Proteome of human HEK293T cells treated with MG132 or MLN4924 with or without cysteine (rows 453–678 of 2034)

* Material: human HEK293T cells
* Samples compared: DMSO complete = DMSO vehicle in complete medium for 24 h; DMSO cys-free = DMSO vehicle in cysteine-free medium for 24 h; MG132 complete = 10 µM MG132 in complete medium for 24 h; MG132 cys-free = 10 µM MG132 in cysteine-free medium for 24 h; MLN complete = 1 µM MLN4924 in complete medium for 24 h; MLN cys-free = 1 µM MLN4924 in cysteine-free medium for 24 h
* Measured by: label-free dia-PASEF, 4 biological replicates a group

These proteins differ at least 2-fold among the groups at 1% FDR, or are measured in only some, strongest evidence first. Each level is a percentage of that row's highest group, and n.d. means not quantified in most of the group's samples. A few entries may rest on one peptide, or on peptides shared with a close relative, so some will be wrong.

gene name	protein	DMSO complete	DMSO cys-free	MG132 complete	MG132 cys-free	MLN complete	MLN cys-free
UBALD2	UBA-like domain-containing protein 2	34	24	100	76	50	47
PYM1	Partner of Y14 and mago	100	94	50	44	69	72
ALKBH3	Alpha-ketoglutarate-dependent dioxygenase alkB homolog 3	37	34	80	100	36	40
SCAND1	SCAN domain-containing protein 1	45	44	55	82	100	81
TECR	Very-long-chain enoyl-CoA reductase	46	47	67	100	33	51
SIPA1L2	Signal-induced proliferation-associated 1-like protein 2	72	74	51	35	78	100
CARHSP1	Calcium-regulated heat-stable protein 1	100	85	54	40	84	80
KRAS	GTPase KRas	18	n.d.	73	100	55	77
RAB11B	Ras-related protein Rab-11B	40	37	72	100	81	72
ACSL3	Fatty acid CoA ligase Acsl3	41	42	73	100	29	37
ASH1L	Histone-lysine N-methyltransferase ASH1L	41	46	80	67	100	89
UQCC3	Ubiquinol-cytochrome-c reductase complex assembly factor 3	100	97	28	24	42	28
RAB10	Ras-related protein Rab-10	30	27	74	100	34	62
KIAA0232	Uncharacterized protein KIAA0232	60	73	51	31	79	100
HMMR	Hyaluronan mediated motility receptor	44	48	75	59	100	91
APMAP	Adipocyte plasma membrane-associated protein	30	29	68	100	21	38
C5orf24	UPF0461 protein C5orf24	95	100	42	41	58	68
ZCCHC12	Zinc finger CCHC domain-containing protein 12	n.d.	n.d.	100	88	34	31
AXIN1	Axin-1	46	44	55	50	100	97
NUCKS1	Nuclear ubiquitous casein and cyclin-dependent kinase substrate 1	90	100	42	43	73	68
NKAP	NF-kappa-B-activating protein	40	44	36	52	80	100
SPTLC1	Serine palmitoyltransferase 1	34	36	78	100	34	45
CHCHD5	Coiled-coil-helix-coiled-coil-helix domain-containing protein 5	90	100	46	46	38	65
AGRN	Agrin	100	83	45	42	29	35
PCNP	PEST proteolytic signal-containing nuclear protein	100	83	48	40	74	73
SUCLG2	Succinate--CoA ligase [GDP-forming] subunit beta, mitochondrial	47	66	72	100	29	44
BNIP3	BCL2/adenovirus E1B 19 kDa protein-interacting protein 3	41	28	89	100	78	49
HSD17B12	Very-long-chain 3-oxoacyl-CoA reductase	38	29	73	100	24	45
TRIAP1	TP53-regulated inhibitor of apoptosis 1	96	100	44	41	46	57
TAF9	Transcription initiation factor TFIID subunit 9	40	49	82	100	62	68
RAP1A	Ras-related protein Rap-1A	35	32	77	100	36	60
RAB9A	Ras-related protein Rab-9A	52	35	77	100	78	58
N4BP2L2	NEDD4-binding protein 2-like 2	50	52	100	76	34	43
PARN	Poly(A)-specific ribonuclease PARN	100	100	48	45	97	96
UBXN2A	UBX domain-containing protein 2A	24	35	100	81	64	45
GNG5	Guanine nucleotide-binding protein G(I)/G(S)/G(O) subunit gamma-5	32	26	30	43	93	100
CENPE	Centromere-associated protein E	14	43	100	65	30	32
DNAJB4	DnaJ homolog subfamily B member 4	67	55	41	97	99	100
RACGAP1	Rac GTPase-activating protein 1	50	37	69	63	100	65
SLC39A10	Zinc transporter ZIP10	100	72	43	41	70	57
ZC3HC1	Zinc finger C3HC-type protein 1	45	38	40	47	100	73
RAB2A	Ras-related protein Rab-2A	34	31	65	100	44	58
CAMK2G	Calcium/calmodulin-dependent protein kinase type II subunit gamma	78	69	45	40	100	91
ERCC6L	DNA excision repair protein ERCC-6-like	84	100	55	37	79	73
CDC42	Cell division control protein 42 homolog	35	31	77	100	56	84
OGT	UDP-N-acetylglucosamine--peptide N-acetylglucosaminyltransferase 110 kDa subunit	43	35	65	100	62	57
SLITRK5	SLIT and NTRK-like protein 5	100	89	43	39	62	56
ETNK1	Ethanolamine kinase 1	23	34	70	100	94	94
ATP6V1E1	V-type proton ATPase subunit E 1	41	48	79	100	47	54
DUSP12	Dual specificity protein phosphatase 12	42	46	71	100	31	31
DDB1	DNA damage-binding protein 1	36	26	71	100	67	83
SDE2	Splicing regulator SDE2	45	46	100	72	53	52
BIRC5	Baculoviral IAP repeat-containing protein 5	49	39	94	77	100	73
ANKRD46	Ankyrin repeat domain-containing protein 46	25	n.d.	100	98	38	n.d.
ARHGAP19	Rho GTPase-activating protein 19	47	43	41	41	99	100
BOLA1	BolA-like protein 1	100	74	53	40	73	60
NUP133	Nuclear pore complex protein Nup133	40	42	84	100	94	87
MITD1	MIT domain-containing protein 1	n.d.	n.d.	84	100	27	n.d.
CCDC89	Coiled-coil domain-containing protein 89	20	n.d.	n.d.	41	80	100
MT2A	Metallothionein-2	100	78	34	30	96	80
SSR4	Translocon-associated protein subunit delta	31	25	81	100	35	65
NUP205	Nuclear pore complex protein Nup205	36	25	68	100	56	58
CCNB2	G2/mitotic-specific cyclin-B2	46	45	100	81	97	96
POLR2G	DNA-directed RNA polymerase II subunit RPB7	29	26	71	100	39	54
CRTC1	CREB-regulated transcription coactivator 1	100	94	56	42	56	63
ODF2	Outer dense fiber protein 2	42	42	100	81	56	55
RBM19	Probable RNA-binding protein 19	35	41	63	51	100	69
DNAJC14	DnaJ homolog subfamily C member 14	100	80	40	35	70	45
GOLIM4	Golgi integral membrane protein 4	19	100	38	31	9	16
PDLIM1	PDZ and LIM domain protein 1	100	89	51	40	64	64
TICRR	Treslin	50	44	80	69	100	88
UBE2T	Ubiquitin-conjugating enzyme E2 T	53	48	91	100	53	50
PIP5K1A	Phosphatidylinositol 4-phosphate 5-kinase type-1 alpha	40	39	100	82	61	63
ZNF428	Zinc finger protein 428	100	67	44	36	56	54
ATG12	Ubiquitin-like protein ATG12	46	39	100	99	33	28
CCS	Copper chaperone for superoxide dismutase	100	95	52	40	74	80
HMGN3	High mobility group nucleosome-binding domain-containing protein 3	82	100	37	34	68	65
KIF23	Kinesin-like protein KIF23	51	45	57	58	100	80
CENATAC	Centrosomal AT-AC splicing factor	46	49	32	28	100	70
AHNAK	Neuroblast differentiation-associated protein AHNAK	100	81	52	44	75	68
TMSB10	Thymosin beta-10	89	100	51	42	76	73
UBE4B	Ubiquitin conjugation factor E4 B	57	63	46	41	100	89
TXN2	Thioredoxin, mitochondrial	96	100	52	41	62	57
CCND2	G1/S-specific cyclin-D2	n.d.	n.d.	32	100	25	24
RAB1A	Ras-related protein Rab-1A	38	32	64	100	64	75
RHEB	GTP-binding protein Rheb	34	38	80	100	40	52
TPPP3	Tubulin polymerization-promoting protein family member 3	100	91	53	40	56	56
CALCOCO2	Calcium-binding and coiled-coil domain-containing protein 2	21	69	100	85	28	35
CAB39	Calcium-binding protein 39	38	41	68	100	29	47
ARHGAP11A	Rho GTPase-activating protein 11A	42	41	100	67	77	69
MAP2K7	Dual specificity mitogen-activated protein kinase kinase 7	95	70	37	45	93	100
RBM48	RNA-binding protein 48	41	40	100	70	90	66
KDM7A	Lysine-specific demethylase 7A	35	31	51	71	100	97
ARLN	Sarcoplasmic/endoplasmic reticulum calcium ATPase regulator ARLN	35	78	30	43	100	100
ARHGAP39	Rho GTPase-activating protein 39	79	54	67	32	94	100
BPNT2	Golgi-resident adenosine 3',5'-bisphosphate 3'-phosphatase	23	40	66	100	19	57
HMGN1	Non-histone chromosomal protein HMG-14	97	100	42	44	74	75
CARMIL2	Capping protein, Arp2/3 and myosin-I linker protein 2	100	92	71	55	46	46
GRHL1	Grainyhead-like protein 1 homolog	24	34	48	100	34	48
LMAN2	Vesicular integral-membrane protein VIP36	35	36	79	100	34	51
COPZ1	Coatomer subunit zeta-1	39	34	70	100	37	47
FOXP2	Forkhead box protein P2	100	79	45	36	39	37
SCP2	Sterol carrier protein 2	100	67	40	32	76	79
ZNF652	Zinc finger protein 652	69	60	47	36	100	90
CENPK	Centromere protein K	40	54	100	89	83	98
PPP4C	Serine/threonine-protein phosphatase 4 catalytic subunit	35	33	69	100	71	90
PODXL2	Podocalyxin-like protein 2	71	100	33	30	47	64
ZNF771	Zinc finger protein 771	100	85	50	45	43	50
TNKS1BP1	182 kDa tankyrase-1-binding protein	100	95	53	43	73	82
PPP1R35	Protein phosphatase 1 regulatory subunit 35	48	42	56	49	100	97
CIR1	Corepressor interacting with RBPJ 1	42	40	65	83	78	100
ZER1	Protein zer-1 homolog	25	n.d.	61	49	100	74
LRRFIP1	Leucine-rich repeat flightless-interacting protein 1	100	88	52	42	61	64
CSPP1	Centrosome and spindle pole-associated protein 1	56	59	80	46	100	100
HIPK1	Homeodomain-interacting protein kinase 1	n.d.	26	86	100	55	29
STT3A	Dolichyl-diphosphooligosaccharide--protein glycosyltransferase subunit STT3A	26	19	81	100	25	60
PHF13	PHD finger protein 13	30	24	71	100	42	61
PAG1	Phosphoprotein associated with glycosphingolipid-enriched microdomains 1	88	100	45	40	45	44
GAB1	GRB2-associated-binding protein 1	100	91	60	44	76	74
GOLPH3L	Golgi phosphoprotein 3-like	25	40	62	100	47	60
SARNP	SAP domain-containing ribonucleoprotein	100	100	59	47	86	86
GPR50	Melatonin-related receptor	93	72	100	58	38	35
TMX2	Thioredoxin-related transmembrane protein 2	30	50	92	100	31	35
ATP5PF	ATP synthase peripheral stalk subunit F6, mitochondrial	100	82	55	41	63	58
C5orf22	UPF0489 protein C5orf22	39	46	88	92	100	91
HLA-C	HLA class I histocompatibility antigen, C alpha chain	41	46	82	100	43	48
AFG3L2	Mitochondrial inner membrane m-AAA protease component AFG3L2	47	100	47	50	14	38
CYB5R3	NADH-cytochrome b5 reductase 3	36	47	80	100	30	59
ELOF1	Transcription elongation factor 1 homolog	100	59	45	39	54	48
NHSL3	NHS-like protein 3	95	86	54	49	100	90
SCD	Stearoyl-CoA desaturase	31	40	46	100	55	39
ZC3H4	Zinc finger CCCH domain-containing protein 4	100	91	54	44	68	72
NOL8	Nucleolar protein 8	100	94	78	46	78	69
QTRT2	Queuine tRNA-ribosyltransferase accessory subunit 2	46	41	76	100	26	41
RHOT2	Mitochondrial Rho GTPase 2	37	43	93	100	39	46
POLR1D	DNA-directed RNA polymerases I and III subunit RPAC2	100	87	57	44	72	73
IRS2	Insulin receptor substrate 2	100	84	50	42	45	51
CFDP1	Craniofacial development protein 1	100	87	53	40	70	71
ELF4	ETS-related transcription factor Elf-4	45	42	100	98	56	58
HEBP2	Heme-binding protein 2	96	100	51	44	76	77
CTTN	Src substrate cortactin	100	88	56	42	82	81
TIMM13	Mitochondrial import inner membrane translocase subunit Tim13	100	99	51	43	71	67
PABIR1	PPP2R1A-PPP2R2A-interacting phosphatase regulator 1	100	92	47	41	51	54
C1orf52	UPF0690 protein C1orf52	100	79	50	37	61	64
KRBA1	Protein KRBA1	49	54	54	34	100	87
KIF14	Kinesin-like protein KIF14	71	65	56	44	100	95
CPLX1	Complexin-1	100	79	57	38	46	46
GCSH	Glycine cleavage system H protein, mitochondrial	100	97	49	42	64	57
DENR	Density-regulated protein	98	100	62	48	74	81
RNF6	E3 ubiquitin-protein ligase RNF6	47	43	100	79	34	28
CKAP2L	Cytoskeleton-associated protein 2-like	47	46	85	69	97	100
ARID1A	AT-rich interactive domain-containing protein 1A	100	93	57	49	76	67
MBIP	MAP3K12-binding inhibitory protein 1	39	41	80	100	74	75
MIER3	Mesoderm induction early response protein 3	44	57	86	90	100	98
MIS18A	Protein Mis18-alpha	46	30	59	44	100	83
FKBP3	Peptidyl-prolyl cis-trans isomerase FKBP3	96	100	55	49	77	81
COX7A2	Cytochrome c oxidase subunit 7A2, mitochondrial	62	31	82	100	54	51
ISCA1	Iron-sulfur cluster assembly 1 homolog, mitochondrial	100	94	32	46	77	90
HHEX	Hematopoietically-expressed homeobox protein HHEX	27	49	93	100	52	81
GALNS	N-acetylgalactosamine-6-sulfatase	100	62	34	31	50	55
PCSK1N	ProSAAS	100	99	28	55	52	61
WDR73	Integrator complex assembly factor WDR73	46	60	79	100	36	51
MNX1	Motor neuron and pancreas homeobox protein 1	100	81	48	35	73	69
DYNC2I1	Cytoplasmic dynein 2 intermediate chain 1	100	78	49	44	74	74
TMCO1	Calcium load-activated calcium channel	19	n.d.	58	100	24	39
CCP110	Centriolar coiled-coil protein of 110 kDa	73	72	68	45	100	94
EAF2	ELL-associated factor 2	40	36	100	74	68	65
SH3BGRL	Adapter SH3BGRL	100	100	54	43	74	78
SLC7A1	High affinity cationic amino acid transporter 1	33	51	100	97	19	56
CCDC120	Coiled-coil domain-containing protein 120	32	31	43	41	100	96
PPIG	Peptidyl-prolyl cis-trans isomerase G	35	40	40	60	72	100
INTS3	Integrator complex subunit 3	50	57	45	53	100	84
KLRG2	Killer cell lectin-like receptor subfamily G member 2	100	97	63	57	48	53
PSMG1	Proteasome assembly chaperone 1	46	38	82	100	67	53
SAR1A	Small COPII coat GTPase SAR1A	47	38	79	100	54	67
PLIN3	Perilipin-3	96	49	24	30	100	82
RAB8A	Ras-related protein Rab-8A	33	31	60	100	49	67
MRPL54	Large ribosomal subunit protein mL54	92	100	54	47	59	59
GLA	Alpha-galactosidase A	54	39	64	100	37	41
LIMA1	LIM domain and actin-binding protein 1	100	75	51	46	99	90
NDUFV3	NADH dehydrogenase [ubiquinone] flavoprotein 3, mitochondrial	100	64	47	36	44	55
PPDPF	Pancreatic progenitor cell differentiation and proliferation factor	96	70	48	100	51	41
EEA1	Early endosome antigen 1	100	89	56	42	72	69
GOLM1	Golgi membrane protein 1	38	100	31	28	19	34
SH3KBP1	SH3 domain-containing kinase-binding protein 1	88	100	52	46	66	81
CLPP	ATP-dependent Clp protease proteolytic subunit, mitochondrial	61	63	78	100	30	44
BTF3L4	Transcription factor BTF3 homolog 4	100	96	55	44	75	85
CRAMP1	Protein cramped-like	54	49	100	38	89	75
SENP7	Sentrin-specific protease 7	91	93	58	33	100	87
RAB14	Ras-related protein Rab-14	38	35	60	100	51	79
FLYWCH1	FLYWCH-type zinc finger-containing protein 1	100	60	45	38	58	60
MPLKIP	M-phase-specific PLK1-interacting protein	92	100	45	48	91	91
CCN1	CCN family member 1	31	27	83	100	61	42
ESCO2	N-acetyltransferase ESCO2	46	46	74	54	100	88
TFDP1	Transcription factor Dp-1	100	73	66	41	88	64
RNASET2	Ribonuclease T2	100	76	49	37	80	78
ZNF318	Zinc finger protein 318	100	90	55	45	69	74
ARF4	ADP-ribosylation factor 4	46	28	78	100	49	72
BTRC	F-box/WD repeat-containing protein 1A	30	35	48	32	100	79
DPF3	Zinc finger protein DPF3	100	86	48	40	90	77
FAM234B	Protein FAM234B	n.d.	38	100	75	n.d.	28
SMARCB1	SWI/SNF-related matrix-associated actin-dependent regulator of chromatin subfamily B member 1	42	28	61	74	100	65
RAB5C	Ras-related protein Rab-5C	39	33	78	100	46	69
MITF	Microphthalmia-associated transcription factor	52	45	53	48	93	100
WIPF1	WAS/WASL-interacting protein family member 1	100	90	56	40	54	62
NHSL1	NHS-like protein 1	80	94	51	47	51	100
GCFC2	Intron Large complex component GCFC2	100	87	48	51	74	81
SBNO1	Protein strawberry notch homolog 1	68	77	47	40	100	81
ZNHIT3	Zinc finger HIT domain-containing protein 3	41	46	100	70	78	72
AUP1	Lipid droplet-regulating VLDL assembly factor AUP1	38	58	95	100	74	58
RAD18	E3 ubiquitin-protein ligase RAD18	85	90	100	46	77	64
CSPG5	Chondroitin sulfate proteoglycan 5	92	100	30	n.d.	45	36
CUEDC2	CUE domain-containing protein 2	44	49	100	81	67	46
KIAA1217	Sickle tail protein homolog	100	86	35	31	48	50
AFF4	AF4/FMR2 family member 4	80	68	100	72	56	45
CNN2	Calponin-2	54	45	57	52	100	85
CDC23	Cell division cycle protein 23 homolog	31	27	100	100	52	59
GLRX	Glutaredoxin-1	100	99	50	45	96	92
ADGRL3	Adhesion G protein-coupled receptor L3	100	83	58	33	68	66
WSB1	WD repeat and SOCS box-containing protein 1	n.d.	n.d.	n.d.	21	100	73
NPM3	Nucleoplasmin-3	100	92	55	40	76	77
ITPKC	Inositol-trisphosphate 3-kinase C	75	67	55	28	82	100
DLG5	Disks large homolog 5	31	50	60	49	83	100
CCDC124	Coiled-coil domain-containing protein 124	100	95	57	48	74	71
MYLK	Myosin light chain kinase, smooth muscle	54	25	90	100	54	74
NUP210	Nuclear pore membrane glycoprotein 210	25	n.d.	91	100	n.d.	n.d.